Proteome of Vero E6 monkey kidney cells: mock, SARS-CoV-2 infection, and alectinib pretreatment before infection

Vero E6 kidney epithelial cells from the African green monkey were mock-infected, or infected with SARS-CoV-2 at an MOI of 0.5 for 24 hours after a one-hour pretreatment with either DMSO or 5 µM alectinib. Alectinib is an approved ALK inhibitor that also inhibits SRPK1 and SRPK2, host kinases that phosphorylate the serine/arginine-rich region of the viral nucleocapsid protein. Vero E6 cells are highly permissive to the virus and are commonly used to grow it.

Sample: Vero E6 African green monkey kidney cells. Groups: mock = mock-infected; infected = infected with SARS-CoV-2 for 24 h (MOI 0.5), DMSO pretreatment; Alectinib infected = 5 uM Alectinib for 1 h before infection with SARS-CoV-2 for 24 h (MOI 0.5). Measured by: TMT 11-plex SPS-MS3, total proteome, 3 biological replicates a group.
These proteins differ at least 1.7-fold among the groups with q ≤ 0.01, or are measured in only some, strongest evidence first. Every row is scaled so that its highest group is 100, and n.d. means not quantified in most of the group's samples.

• SPP1 Secreted phosphoprotein 1: mock = 100, infected = 25, Alectinib infected = 45
• LGALS3BP Galectin 3 binding protein: mock = 100, infected = 33, Alectinib infected = 37
• IGFBP6 Insulin like growth factor binding protein 6: mock = 100, infected = 33, Alectinib infected = 40
• EPHA7 EPH receptor A7: mock = 100, infected = 29, Alectinib infected = 30
• SERPINE2 Serpin family E member 2: mock = 100, infected = 35, Alectinib infected = 31
• GPNMB Glycoprotein nmb: mock = 100, infected = 34, Alectinib infected = 54
• rep Replicase polyprotein 1ab from Severe acute respiratory syndrome coronavirus 2: mock = n.d., infected = 100, Alectinib infected = 42
• A0A0D9SB46 Coiled-coil-helix-coiled-coil-helix domain containing 2: mock = 100, infected = 34, Alectinib infected = 39
• PCLAF PCNA-associated factor: mock = 100, infected = 45, Alectinib infected = 38
• SQSTM1 Sequestosome 1: mock = 32, infected = 43, Alectinib infected = 100
• EFEMP1 EGF containing fibulin extracellular matrix protein 1: mock = 100, infected = 33, Alectinib infected = 32
• SDC1 Syndecan: mock = 100, infected = 27, Alectinib infected = 45
• LOXL1 Lysyl oxidase like 1: mock = 100, infected = 36, Alectinib infected = 43
• MYO19 Myosin XIX: mock = 100, infected = 38, Alectinib infected = 42
• HELLS Helicase, lymphoid specific: mock = 100, infected = 47, Alectinib infected = 42
• NEU1 Neuraminidase 1: mock = 100, infected = 39, Alectinib infected = 57
• TGIF1 TGFB induced factor homeobox 1: mock = 100, infected = 39, Alectinib infected = 52
• CTSD Cathepsin D: mock = 100, infected = 43, Alectinib infected = 66
• AXL AXL receptor tyrosine kinase: mock = 100, infected = 38, Alectinib infected = 46
• A0A0D9SBZ2 Mitochondrial import inner membrane translocase subunit TIM17: mock = 100, infected = 44, Alectinib infected = 52
• APLP2 Amyloid beta precursor like protein 2: mock = 100, infected = 44, Alectinib infected = 50
• NUSAP1 Nucleolar and spindle associated protein 1: mock = 100, infected = 52, Alectinib infected = 44
• CUEDC2 CUE domain containing 2: mock = 100, infected = 50, Alectinib infected = 42
• FN1 Fibronectin 1: mock = 100, infected = 43, Alectinib infected = 43
• GAS1 Growth arrest specific 1: mock = 100, infected = 47, Alectinib infected = 39
• CYBA Cytochrome b-245 alpha chain: mock = 100, infected = 44, Alectinib infected = 33
• CLK4 CDC like kinase 4: mock = 63, infected = 44, Alectinib infected = 100
• APPBP2 Amyloid beta precursor protein binding protein 2: mock = 100, infected = 45, Alectinib infected = 43
• LRRC17 Leucine rich repeat containing 17: mock = 100, infected = 35, Alectinib infected = 35
• TNFAIP2 TNF alpha induced protein 2: mock = 45, infected = 100, Alectinib infected = 78
• HSPG2 Heparan sulfate proteoglycan 2: mock = 100, infected = 56, Alectinib infected = 46
• OSBPL2 Oxysterol-binding protein: mock = 100, infected = 50, Alectinib infected = 71
• MORC4 MORC family CW-type zinc finger 4: mock = 100, infected = 47, Alectinib infected = 45
• CACHD1 Cache domain containing 1: mock = 100, infected = 44, Alectinib infected = 47
• DHCR24 24-dehydrocholesterol reductase: mock = 97, infected = 48, Alectinib infected = 100
• EXT2 Exostosin glycosyltransferase 2: mock = 100, infected = 51, Alectinib infected = 49
• CST3 Cystatin C: mock = 100, infected = 23, Alectinib infected = 25
• RTF2 Replication termination factor 2: mock = 100, infected = 52, Alectinib infected = 54
• COL6A2 Collagen type VI alpha 2 chain: mock = 100, infected = 48, Alectinib infected = 57
• FDFT1 Farnesyl-diphosphate farnesyltransferase 1: mock = 100, infected = 52, Alectinib infected = 86
• TPBG Trophoblast glycoprotein: mock = 100, infected = 55, Alectinib infected = 49
• NEO1 Neogenin 1: mock = 100, infected = 44, Alectinib infected = 51
• SOD2 Superoxide dismutase: mock = 41, infected = 100, Alectinib infected = 83
• TNFAIP3 TNF alpha induced protein 3: mock = 49, infected = 71, Alectinib infected = 100
• HABP2 Hyaluronan binding protein 2: mock = 100, infected = 49, Alectinib infected = 59
• NPC2 NPC intracellular cholesterol transporter 2: mock = 100, infected = 51, Alectinib infected = 66
• CLU Clusterin: mock = 100, infected = 43, Alectinib infected = 50
• BHLHE40 Basic helix-loop-helix family member e40: mock = 100, infected = 47, Alectinib infected = 59
• DCDC2 Doublecortin domain containing 2: mock = 100, infected = 54, Alectinib infected = 44
• HMOX1 Heme oxygenase 1: mock = 55, infected = 51, Alectinib infected = 100
• PAIP2B Poly(A) binding protein interacting protein 2B: mock = 100, infected = 49, Alectinib infected = 49
• LAMA4 Laminin subunit alpha 4: mock = 100, infected = 49, Alectinib infected = 44
• ELF3 E74 like ETS transcription factor 3: mock = 100, infected = 44, Alectinib infected = 44
• PENK Proenkephalin: mock = 100, infected = 52, Alectinib infected = 47
• MRPS6 Mitochondrial ribosomal protein S6: mock = 49, infected = 100, Alectinib infected = 83
• PTPRS Protein tyrosine phosphatase receptor type S: mock = 100, infected = 51, Alectinib infected = 62
• A0A0D9RKY6 GLOBIN domain-containing protein: mock = 41, infected = 77, Alectinib infected = 100
• MET MET proto-oncogene, receptor tyrosine kinase: mock = 100, infected = 51, Alectinib infected = 56
• SERF1A 4F5 domain-containing protein: mock = 100, infected = 50, Alectinib infected = 59
• CDKN1A Cyclin dependent kinase inhibitor 1A: mock = 100, infected = 47, Alectinib infected = 83
• SPINT2 Serine peptidase inhibitor, Kunitz type 2: mock = 100, infected = 52, Alectinib infected = 61
• PLBD2 Phospholipase B-like: mock = 100, infected = 53, Alectinib infected = 61
• CLIP4 CAP-Gly domain containing linker protein family member 4: mock = 100, infected = 43, Alectinib infected = 57
• IGFBP3 Insulin like growth factor binding protein 3: mock = 100, infected = 53, Alectinib infected = 43
• TRPS1 Transcriptional repressor GATA binding 1: mock = 100, infected = 54, Alectinib infected = 53
• FBN1 Fibrillin 1: mock = 100, infected = 48, Alectinib infected = 42
• FSTL1 Follistatin like 1: mock = 100, infected = 58, Alectinib infected = 56
• HYAL1 Hyaluronidase: mock = 100, infected = 48, Alectinib infected = 68
• APP Amyloid beta precursor protein: mock = 100, infected = 50, Alectinib infected = 66
• SQLE Squalene epoxidase: mock = 100, infected = 49, Alectinib infected = 74
• TPP1 Tripeptidyl peptidase 1: mock = 100, infected = 48, Alectinib infected = 54
• RELN Reelin: mock = 100, infected = 50, Alectinib infected = 48
• ESCO2 Establishment of sister chromatid cohesion N-acetyltransferase 2: mock = 100, infected = 63, Alectinib infected = 51
• MORF4L2 Mortality factor 4 like 2: mock = 100, infected = 57, Alectinib infected = 58
• UBL5 Ubiquitin like 5: mock = 100, infected = 51, Alectinib infected = 56
• SULF2 Extracellular sulfatase: mock = 100, infected = 58, Alectinib infected = 55
• CTSA Carboxypeptidase: mock = 100, infected = 54, Alectinib infected = 66
• FAM32A Family with sequence similarity 32 member A: mock = 100, infected = 56, Alectinib infected = 67
• HNF1B HNF1 homeobox B: mock = 100, infected = 58, Alectinib infected = 60
• MSRB2 Peptide-methionine (R)-S-oxide reductase: mock = 100, infected = 53, Alectinib infected = 71
• LGMN Legumain: mock = 100, infected = 49, Alectinib infected = 44
• PPT1 Palmitoyl-protein thioesterase 1: mock = 100, infected = 48, Alectinib infected = 56
• SDC4 Syndecan: mock = 100, infected = 57, Alectinib infected = 65
• PLK1 Serine/threonine-protein kinase PLK: mock = 100, infected = 57, Alectinib infected = 62
• RRP36 Ribosomal RNA processing 36: mock = 100, infected = 55, Alectinib infected = 62
• ADGRG6 Adhesion G protein-coupled receptor G6: mock = 100, infected = 68, Alectinib infected = 58
• LTBP3 Latent transforming growth factor beta binding protein 3: mock = 100, infected = 53, Alectinib infected = 57
• IGFBP7 Insulin like growth factor binding protein 7: mock = 100, infected = 51, Alectinib infected = 48
• DAB2 DAB adaptor protein 2: mock = 100, infected = 60, Alectinib infected = 53
• CRIM1 Cysteine rich transmembrane BMP regulator 1: mock = 100, infected = 53, Alectinib infected = 59
• FGFR1 Fibroblast growth factor receptor: mock = 100, infected = 54, Alectinib infected = 47
• KIF20B Kinesin family member 20B: mock = 100, infected = 60, Alectinib infected = 56
• GDF15 Growth differentiation factor 15: mock = 35, infected = 42, Alectinib infected = 100
• ECT2 Epithelial cell transforming 2: mock = 100, infected = 57, Alectinib infected = 50
• TRIM44 Tripartite motif containing 44: mock = 100, infected = 55, Alectinib infected = 64
• GRB7 Growth factor receptor bound protein 7: mock = 100, infected = 62, Alectinib infected = 55
• SLC39A14 Solute carrier family 39 member 14: mock = 57, infected = 78, Alectinib infected = 100
• FANCD2 FA complementation group D2: mock = 100, infected = 67, Alectinib infected = 57
• ITGB2 Integrin beta: mock = 100, infected = 53, Alectinib infected = 59
• MIS18A MIS18 kinetochore protein A: mock = 100, infected = 56, Alectinib infected = 54
• A0A0D9R541 LAM_G_DOMAIN domain-containing protein: mock = 100, infected = 59, Alectinib infected = 56
• LAMC1 Laminin subunit gamma 1: mock = 100, infected = 55, Alectinib infected = 57
• ZNF503 Zinc finger protein 503: mock = 100, infected = 55, Alectinib infected = 63
• PLXDC2 Plexin domain containing 2: mock = 100, infected = 56, Alectinib infected = 62
• TSPYL1 TSPY like 1: mock = 100, infected = 57, Alectinib infected = 70
• AGRN Agrin: mock = 100, infected = 55, Alectinib infected = 59
• CENPM Centromere protein M: mock = 100, infected = 63, Alectinib infected = 56
• STARD4 StAR related lipid transfer domain containing 4: mock = 100, infected = 55, Alectinib infected = 62
• A0A0D9SB30 UBIQUITIN_CONJUGAT_2 domain-containing protein: mock = 100, infected = 61, Alectinib infected = 57
• MLF2 Myeloid leukemia factor 2: mock = 100, infected = 54, Alectinib infected = 77
• UHRF1 Ubiquitin like with PHD and ring finger domains 1: mock = 100, infected = 58, Alectinib infected = 58
• BMP1 Metalloendopeptidase: mock = 100, infected = 58, Alectinib infected = 63
• ZFAND6 Zinc finger AN1-type containing 6: mock = 100, infected = 56, Alectinib infected = 65
• IL6ST Interleukin 6 signal transducer: mock = 100, infected = 56, Alectinib infected = 69
• A0A0D9RAU8 4F5 domain-containing protein: mock = 100, infected = 53, Alectinib infected = 67
• PPT2 Palmitoyl-protein thioesterase 2: mock = 100, infected = 49, Alectinib infected = 59
• C12orf75 Chromosome 12 open reading frame 75: mock = 100, infected = 60, Alectinib infected = 56
• FBXO38 F-box protein 38: mock = 100, infected = 57, Alectinib infected = 77
• NR2F1 Nuclear receptor subfamily 2 group F member 1: mock = 100, infected = 60, Alectinib infected = 56
• PCBD1 Pterin-4 alpha-carbinolamine dehydratase 1: mock = 100, infected = 56, Alectinib infected = 68
• METTL9 Methyltransferase like 9: mock = 100, infected = 61, Alectinib infected = 57
• PTPRF Protein tyrosine phosphatase receptor type F: mock = 100, infected = 54, Alectinib infected = 70
• SPARC Secreted protein acidic and cysteine rich: mock = 100, infected = 57, Alectinib infected = 65
• EID2 EP300 interacting inhibitor of differentiation 2: mock = 100, infected = 54, Alectinib infected = 68
• FTL Ferritin: mock = 100, infected = 53, Alectinib infected = 78
• SMPD3 Sphingomyelin phosphodiesterase 3: mock = 100, infected = 60, Alectinib infected = 56
• SCD Stearoyl-CoA desaturase: mock = 100, infected = 50, Alectinib infected = 72
• LTBP1 Latent transforming growth factor beta binding protein 1: mock = 100, infected = 57, Alectinib infected = 51
• CDKN1B Cyclin dependent kinase inhibitor 1B: mock = 53, infected = 71, Alectinib infected = 100
• TSC22D4 TSC22 domain family member 4: mock = 47, infected = 100, Alectinib infected = 83
• RADX RPA1 related single stranded DNA binding protein, X-linked: mock = 100, infected = 64, Alectinib infected = 55
• A0A0D9R135 HIT-type domain-containing protein: mock = 100, infected = 57, Alectinib infected = 71
• HMGCS1 3-hydroxy-3-methylglutaryl coenzyme A synthase: mock = 79, infected = 58, Alectinib infected = 100
• SEL1L3 SEL1L family member 3: mock = 100, infected = 58, Alectinib infected = 68
• CCDC138 Coiled-coil domain containing 138: mock = 57, infected = 100, Alectinib infected = 91
• CDCA7L Cell division cycle associated 7 like: mock = 100, infected = 56, Alectinib infected = 59
• COL4A2 Collagen type IV alpha 2 chain: mock = 100, infected = 68, Alectinib infected = 56
• LAMB2 Laminin subunit beta 2: mock = 100, infected = 67, Alectinib infected = 54
• TXNIP Thioredoxin interacting protein: mock = 100, infected = 53, Alectinib infected = 74
• VCAN Versican: mock = 100, infected = 66, Alectinib infected = 49
• SLC7A11 Solute carrier family 7 member 11: mock = 54, infected = 79, Alectinib infected = 100
• IGF2 Insulin like growth factor 2: mock = 55, infected = 84, Alectinib infected = 100
• NR2F2 Nuclear receptor subfamily 2 group F member 2: mock = 100, infected = 55, Alectinib infected = 62
• GYG1 Glycogenin 1: mock = 57, infected = 79, Alectinib infected = 100
• DNAJC12 DnaJ heat shock protein family (Hsp40) member C12: mock = 100, infected = 57, Alectinib infected = 68

The viral replicase polyprotein was not detected in mock cells and was markedly lower in alectinib-pretreated cells than in DMSO-pretreated infected cells. Many secreted and extracellular matrix proteins (SPP1, IGFBP6, SERPINE2, fibronectin, perlecan, agrin) and proliferation-associated proteins (PCLAF, HELLS, NUSAP1) were lower in both infected groups than in mock cells, consistent with infection suppressing host protein production and cell division. Vero cells lack type I interferon genes, so a classical interferon response is not expected here.